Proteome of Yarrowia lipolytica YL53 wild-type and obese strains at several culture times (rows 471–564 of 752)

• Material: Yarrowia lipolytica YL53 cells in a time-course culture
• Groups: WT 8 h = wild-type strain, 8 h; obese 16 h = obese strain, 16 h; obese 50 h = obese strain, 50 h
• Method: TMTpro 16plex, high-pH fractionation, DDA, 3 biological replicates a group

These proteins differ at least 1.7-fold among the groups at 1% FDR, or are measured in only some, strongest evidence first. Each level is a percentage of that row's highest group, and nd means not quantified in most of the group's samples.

Id	Name	WT 8 h	obese 16 h	obese 50 h
YALI_CBS10739_E006060.1	Note:Protein of unknown function	47	61	100
YALI_CBS10739_C000300.1		100	56	41
YALI_CBS10739_E009700.1	Note:Similar to RPL30 Large ribosomal subunit protein eL30 (Yarrowia lipolytica (strain CLIB 122 / E 150))	100	72	56
YALI_CBS10739_C006080.1	Note:Similar to RIB3 3,4-dihydroxy-2-butanone 4-phosphate synthase (Candida albicans (strain SC5314 / ATCC MYA-2876))	100	65	49
YALI_CBS10739_F006530.1	Note:Similar to tal1 Transaldolase (Schizosaccharomyces pombe (strain 972 / ATCC 24843))	55	71	100
tpk1	Note:Similar to TPK2 cAMP-dependent protein kinase type 2 (Saccharomyces cerevisiae (strain ATCC 204508 / S288c))	55	63	100
YALI_CBS10739_E004540.1	Note:Similar to klp9 Kinesin-like motor protein 9 (Schizosaccharomyces pombe (strain 972 / ATCC 24843))	100	73	47
YALI_CBS10739_B000650.1	Note:Similar to MCP2 ABC1 family protein MCP2 (Saccharomyces cerevisiae (strain ATCC 204508 / S288c))	51	81	100
YALI_CBS10739_D003450.1	Note:Similar to RSM24 Small ribosomal subunit protein mS35 (Saccharomyces cerevisiae (strain ATCC 204508 / S288c))	100	82	55
YALI_CBS10739_D005280.1	Note:Similar to MRPL1 Large ribosomal subunit protein uL1m (Saccharomyces cerevisiae (strain ATCC 204508 / S288c))	100	73	53
YALI_CBS10739_E015210.1	Note:Similar to NBP2 NAP1-binding protein 2 (Saccharomyces cerevisiae (strain ATCC 204508 / S288c))	71	100	48
YALI_CBS10739_C005410.1	Note:Similar to gar1 D-galacturonate reductase (Hypocrea jecorina)	100	57	46
MEF1	Note:Similar to MEF1 Elongation factor G, mitochondrial (Yarrowia lipolytica (strain CLIB 122 / E 150))	100	72	53
YALI_CBS10739_E006490.1	Note:Similar to Adhfe1 Hydroxyacid-oxoacid transhydrogenase, mitochondrial (Rattus norvegicus)	100	59	53
YALI_CBS10739_A001110.1	Note:Similar to arc2 Actin-related protein 2/3 complex subunit 2 (Schizosaccharomyces pombe (strain 972 / ATCC 24843))	55	73	100
YALI_CBS10739_F001190.1	Note:Similar to YBR096W Probable thioesterase YBR096W (Saccharomyces cerevisiae (strain ATCC 204508 / S288c))	51	72	100
YALI_CBS10739_C003780.1	Note:Similar to sgt12 Heat-shock protein cognate (HSC) co-chaperone sgt12 (Aspergillus fumigatus (strain ATCC MYA-4609 / CBS 101355 / FGSC A1100 / Af293))	100	66	47
YALI_CBS10739_B002440.1	Note:Similar to CYC3 Holocytochrome-c synthase (Candida albicans (strain WO-1))	100	87	50
YALI_CBS10739_E002930.1	Note:Protein of unknown function	49	49	100
YALI_CBS10739_B005730.1	Note:Similar to sem-1 Putative 26S proteasome complex subunit sem-1 (Neurospora crassa (strain ATCC 24698 / 74-OR23-1A / CBS 708.71 / DSM 1257 / FGSC 987))	52	100	46
YALI_CBS10739_D004800.1	Note:Similar to GRP2 Putative NADPH-dependent methylglyoxal reductase GRP2 (Candida albicans (strain SC5314 / ATCC MYA-2876))	51	62	100
YALI_CBS10739_D002400.1	Note:Similar to GAS1 1,3-beta-glucanosyltransferase GAS1 (Saccharomyces cerevisiae (strain ATCC 204508 / S288c))	48	69	100
YALI_CBS10739_A005120.1	Note:Protein of unknown function	49	65	100
YALI_CBS10739_F009510.1	Note:Protein of unknown function	100	63	45
YALI_CBS10739_D000030.1	Note:Similar to SCP2 Sterol carrier protein 2 (Fragment) (Gallus gallus)	100	73	57
YALI_CBS10739_F009800.1	Note:Similar to COX19 Cytochrome c oxidase assembly protein COX19 (Eremothecium gossypii (strain ATCC 10895 / CBS 109.51 / FGSC 9923 / NRRL Y-1056))	69	100	41
YALI_CBS10739_C003910.1	Note:Similar to ILV6 Acetolactate synthase small subunit, mitochondrial (Saccharomyces cerevisiae (strain ATCC 204508 / S288c))	100	82	53
YALI_CBS10739_C008670.1	Note:Similar to PRE2 Proteasome subunit beta type-5 (Saccharomyces cerevisiae (strain ATCC 204508 / S288c))	55	55	100
YALI_CBS10739_C009200.1	Note:Similar to STT3 Dolichyl-diphosphooligosaccharide--protein glycosyltransferase subunit STT3 (Saccharomyces cerevisiae (strain ATCC 204508 / S288c))	54	85	100
YALI_CBS10739_C001270.1	Note:Similar to nuo-10.5 NADH-ubiquinone oxidoreductase 10.5 kDa subunit (Neurospora crassa (strain ATCC 24698 / 74-OR23-1A / CBS 708.71 / DSM 1257 / FGSC 987))	98	100	51
YALI_CBS10739_E002520.1	Note:Similar to YSC84 Protein YSC84 (Saccharomyces cerevisiae (strain ATCC 204508 / S288c))	57	79	100
YALI_CBS10739_D003880.1	Note:Similar to ACO1 Aconitate hydratase, mitochondrial (Saccharomyces cerevisiae (strain ATCC 204508 / S288c))	100	56	56
YALI_CBS10739_E012420.1	Note:Protein of unknown function	80	100	52
YALI_CBS10739_E004250.1	Note:Protein of unknown function	61	52	100
YALI_CBS10739_F004390.1	Note:Protein of unknown function	100	70	54
YALI_CBS10739_E002810.1	Note:Similar to TIM10 Mitochondrial import inner membrane translocase subunit TIM10 (Yarrowia lipolytica (strain CLIB 122 / E 150))	100	79	50
YALI_CBS10739_E012510.1	Note:Similar to rpl36 Large ribosomal subunit protein eL36 (Trichoderma hamatum)	100	78	48
YALI_CBS10739_B001650.1	Note:Similar to PPS1 Dual specificity protein phosphatase PPS1 (Saccharomyces cerevisiae (strain ATCC 204508 / S288c))	43	47	100
YALI_CBS10739_A004050.1	Note:Similar to CBC1 Nuclear cap-binding protein complex subunit 1 (Eremothecium gossypii (strain ATCC 10895 / CBS 109.51 / FGSC 9923 / NRRL Y-1056))	43	99	100
YALI_CBS10739_C011350.1	Note:Similar to btcD Alpha-ketoglutarate-dependent dioxygenase btcD (Neocamarosporium betae)	100	54	53
YALI_CBS10739_C010320.1	Note:Protein of unknown function	68	100	49
YALI_CBS10739_B004470.1	Note:Protein of unknown function	100	81	51
YALI_CBS10739_E007100.1	Note:Similar to SUR2 Sphingolipid C4-hydroxylase SUR2 (Saccharomyces cerevisiae (strain ATCC 204508 / S288c))	39	100	61
YALI_CBS10739_F000250.1	Note:Protein of unknown function	100	91	57
YALI_CBS10739_E008910.1	Note:Similar to rng3 Ring assembly protein 3 (Schizosaccharomyces pombe (strain 972 / ATCC 24843))	55	68	100
YALI_CBS10739_A000190.1	Note:Similar to hrk1 Serine/threonine-protein kinase haspin homolog hrk1 (Schizosaccharomyces pombe (strain 972 / ATCC 24843))	73	100	39
YALI_CBS10739_E007270.1	Note:Similar to ADH2 Alcohol dehydrogenase 2 (Yarrowia lipolytica (strain CLIB 122 / E 150))	100	49	75
YALI_CBS10739_C005810.1	Note:Protein of unknown function	58	59	100
YALI_CBS10739_E015240.1	Note:Protein of unknown function	54	63	100
YALI_CBS10739_C000570.1	Note:Similar to SPAC2C4.12c Putative tRNA 2'-phosphotransferase (Schizosaccharomyces pombe (strain 972 / ATCC 24843))	100	65	51
YALI_CBS10739_E005600.1	Note:Similar to psi1 Protein psi1 (Schizosaccharomyces pombe (strain 972 / ATCC 24843))	56	83	100
YALI_CBS10739_B004870.1	Note:Similar to abcC ABC multidrug transporter C (Aspergillus fumigatus (strain ATCC MYA-4609 / CBS 101355 / FGSC A1100 / Af293))	66	100	40
YALI_CBS10739_B002050.1	Note:Similar to IPP1 Inorganic pyrophosphatase (Saccharomyces cerevisiae (strain ATCC 204508 / S288c))	57	66	100
YALI_CBS10739_C009730.1	Note:Similar to SAC6 Fimbrin (Saccharomyces cerevisiae (strain ATCC 204508 / S288c))	57	63	100
YALI_CBS10739_E003040.1	Note:Similar to PEX20 Peroxisome biogenesis protein 20 (Yarrowia lipolytica (strain CLIB 122 / E 150))	62	100	47
YALI_CBS10739_F008960.1	Note:Similar to SPAC10F6.04 RCC1 repeat-containing protein C10F6.04 (Schizosaccharomyces pombe (strain 972 / ATCC 24843))	63	49	100
YALI_CBS10739_F007790.1	Note:Similar to ALE1 Lysophospholipid acyltransferase (Saccharomyces cerevisiae (strain ATCC 204508 / S288c))	55	91	100
YALI_CBS10739_F001280.1	Note:Similar to CST26 2-acyl-1-lysophosphatidylinositol acyltransferase (Saccharomyces cerevisiae (strain ATCC 204508 / S288c))	55	76	100
YALI_CBS10739_B005140.1	Note:Similar to pmp20 Peroxisomal membrane associated protein 20 (Schizosaccharomyces pombe (strain 972 / ATCC 24843))	58	71	100
YALI_CBS10739_B001920.1	Note:Similar to PBY1 Probable tubulin--tyrosine ligase PBY1 (Saccharomyces cerevisiae (strain ATCC 204508 / S288c))	54	57	100
YALI_CBS10739_F004560.1	Note:Similar to SPBC2G5.01 UPF0674 endoplasmic reticulum membrane protein C2G5.01 (Schizosaccharomyces pombe (strain 972 / ATCC 24843))	56	93	100
YALI_CBS10739_A005890.1	Note:Similar to PTM1 Membrane protein PTM1 (Saccharomyces cerevisiae (strain YJM789))	56	100	90
YALI_CBS10739_B006500.1	Note:Similar to snz1 Probable pyridoxal 5'-phosphate synthase subunit PDX1 (Schizosaccharomyces pombe (strain 972 / ATCC 24843))	100	58	57
YALI_CBS10739_E001950.1	Note:Similar to lvs1 Beige protein homolog 1 (Schizosaccharomyces pombe (strain 972 / ATCC 24843))	54	58	100
YALI_CBS10739_C004630.1	Note:Protein of unknown function	52	59	100
YALI_CBS10739_C010180.1	Note:Similar to RUD3 GRIP domain-containing protein RUD3 (Saccharomyces cerevisiae (strain ATCC 204508 / S288c))	86	100	54
YALI_CBS10739_C002790.1	Note:Similar to ARO4 Phospho-2-dehydro-3-deoxyheptonate aldolase, tyrosine-inhibited (Saccharomyces cerevisiae (strain ATCC 204508 / S288c))	100	84	56
YALI_CBS10739_D010090.1		100	55	56
YALI_CBS10739_C006060.1	Note:Similar to SOD2 Superoxide dismutase	64	54	100
YALI_CBS10739_C004050.1	Note:Similar to ppi1 Peptidyl-prolyl cis-trans isomerase (Schizosaccharomyces pombe (strain 972 / ATCC 24843))	100	54	46
YALI_CBS10739_A005770.1	Note:Similar to YPL107W UPF0651 protein YPL107W, mitochondrial (Saccharomyces cerevisiae (strain ATCC 204508 / S288c))	100	69	52
YALI_CBS10739_D004600.1	Note:Similar to MET5 Sulfite reductase	100	95	57
YALI_CBS10739_C005650.1	Note:Similar to 4CL1 4-coumarate-CoA ligase 1 (Narcissus pseudonarcissus)	100	57	56
YALI_CBS10739_B001660.1	Note:Similar to INO1 Inositol-3-phosphate synthase (Saccharomyces cerevisiae (strain ATCC 204508 / S288c))	79	100	48
YALI_CBS10739_C003180.1	Note:Similar to At2g30000 PHD finger-like domain-containing protein 5A (Arabidopsis thaliana)	100	97	55
YALI_CBS10739_E013170.1	Note:Similar to orf19.4149.1 Small ribosomal subunit protein uS17 (Candida albicans (strain SC5314 / ATCC MYA-2876))	100	78	50
YALI_CBS10739_C000270.1	Note:Protein of unknown function	100	61	57
YALI_CBS10739_D007220.1	Note:Protein of unknown function	88	100	53
YALI_CBS10739_B005720.1	Note:Protein of unknown function	100	59	54
YALI_CBS10739_E005130.1	Note:Protein of unknown function	56	66	100
YALI_CBS10739_B003750.1	Note:Similar to GIT2 Glycerophosphodiester transporter GIT2 (Candida albicans (strain SC5314 / ATCC MYA-2876))	100	68	43
YALI_CBS10739_A000760.1	Note:Protein of unknown function	100	77	46
YALI_CBS10739_E003640.1	Note:Similar to vma13 V-type proton ATPase subunit H (Schizosaccharomyces pombe (strain 972 / ATCC 24843))	49	67	100
YALI_CBS10739_C007660.1	Note:Similar to RPL13 Large ribosomal subunit protein eL13 (Maudiozyma exigua)	100	95	55
YALI_CBS10739_F003980.1	Note:Similar to uaZ Uricase (Aspergillus flavus)	64	51	100
HTZ1	Note:Similar to HTZ1 Histone H2A.Z (Yarrowia lipolytica (strain CLIB 122 / E 150))	57	53	100
SEC65	Note:Similar to SEC65 Signal recognition particle SEC65 subunit (Yarrowia lipolytica (strain CLIB 122 / E 150))	96	100	56
YALI_CBS10739_E005140.1	Note:Similar to MRP20 Large ribosomal subunit protein uL23m (Saccharomyces cerevisiae (strain ATCC 204508 / S288c))	100	87	57
YALI_CBS10739_C011520.1	Note:Protein of unknown function	59	47	100
RPS1	Note:Similar to RPS1 Small ribosomal subunit protein eS1 (Yarrowia lipolytica (strain CLIB 122 / E 150))	100	80	55
PPN1	Note:Similar to PPN1 Endopolyphosphatase (Yarrowia lipolytica (strain CLIB 122 / E 150))	83	100	53
YALI_CBS10739_E008760.1	Note:Similar to TPK2 Thiamine pyrophosphokinase 2 (Oryza sativa subsp. japonica)	51	57	100
YALI_CBS10739_F002100.1	Note:Similar to MCM4 DNA replication licensing factor MCM4 (Saccharomyces cerevisiae (strain ATCC 204508 / S288c))	100	92	56
YALI_CBS10739_F002050.1	Note:Similar to RRP14 Ribosomal RNA-processing protein 14 (Saccharomyces cerevisiae (strain ATCC 204508 / S288c))	59	100	44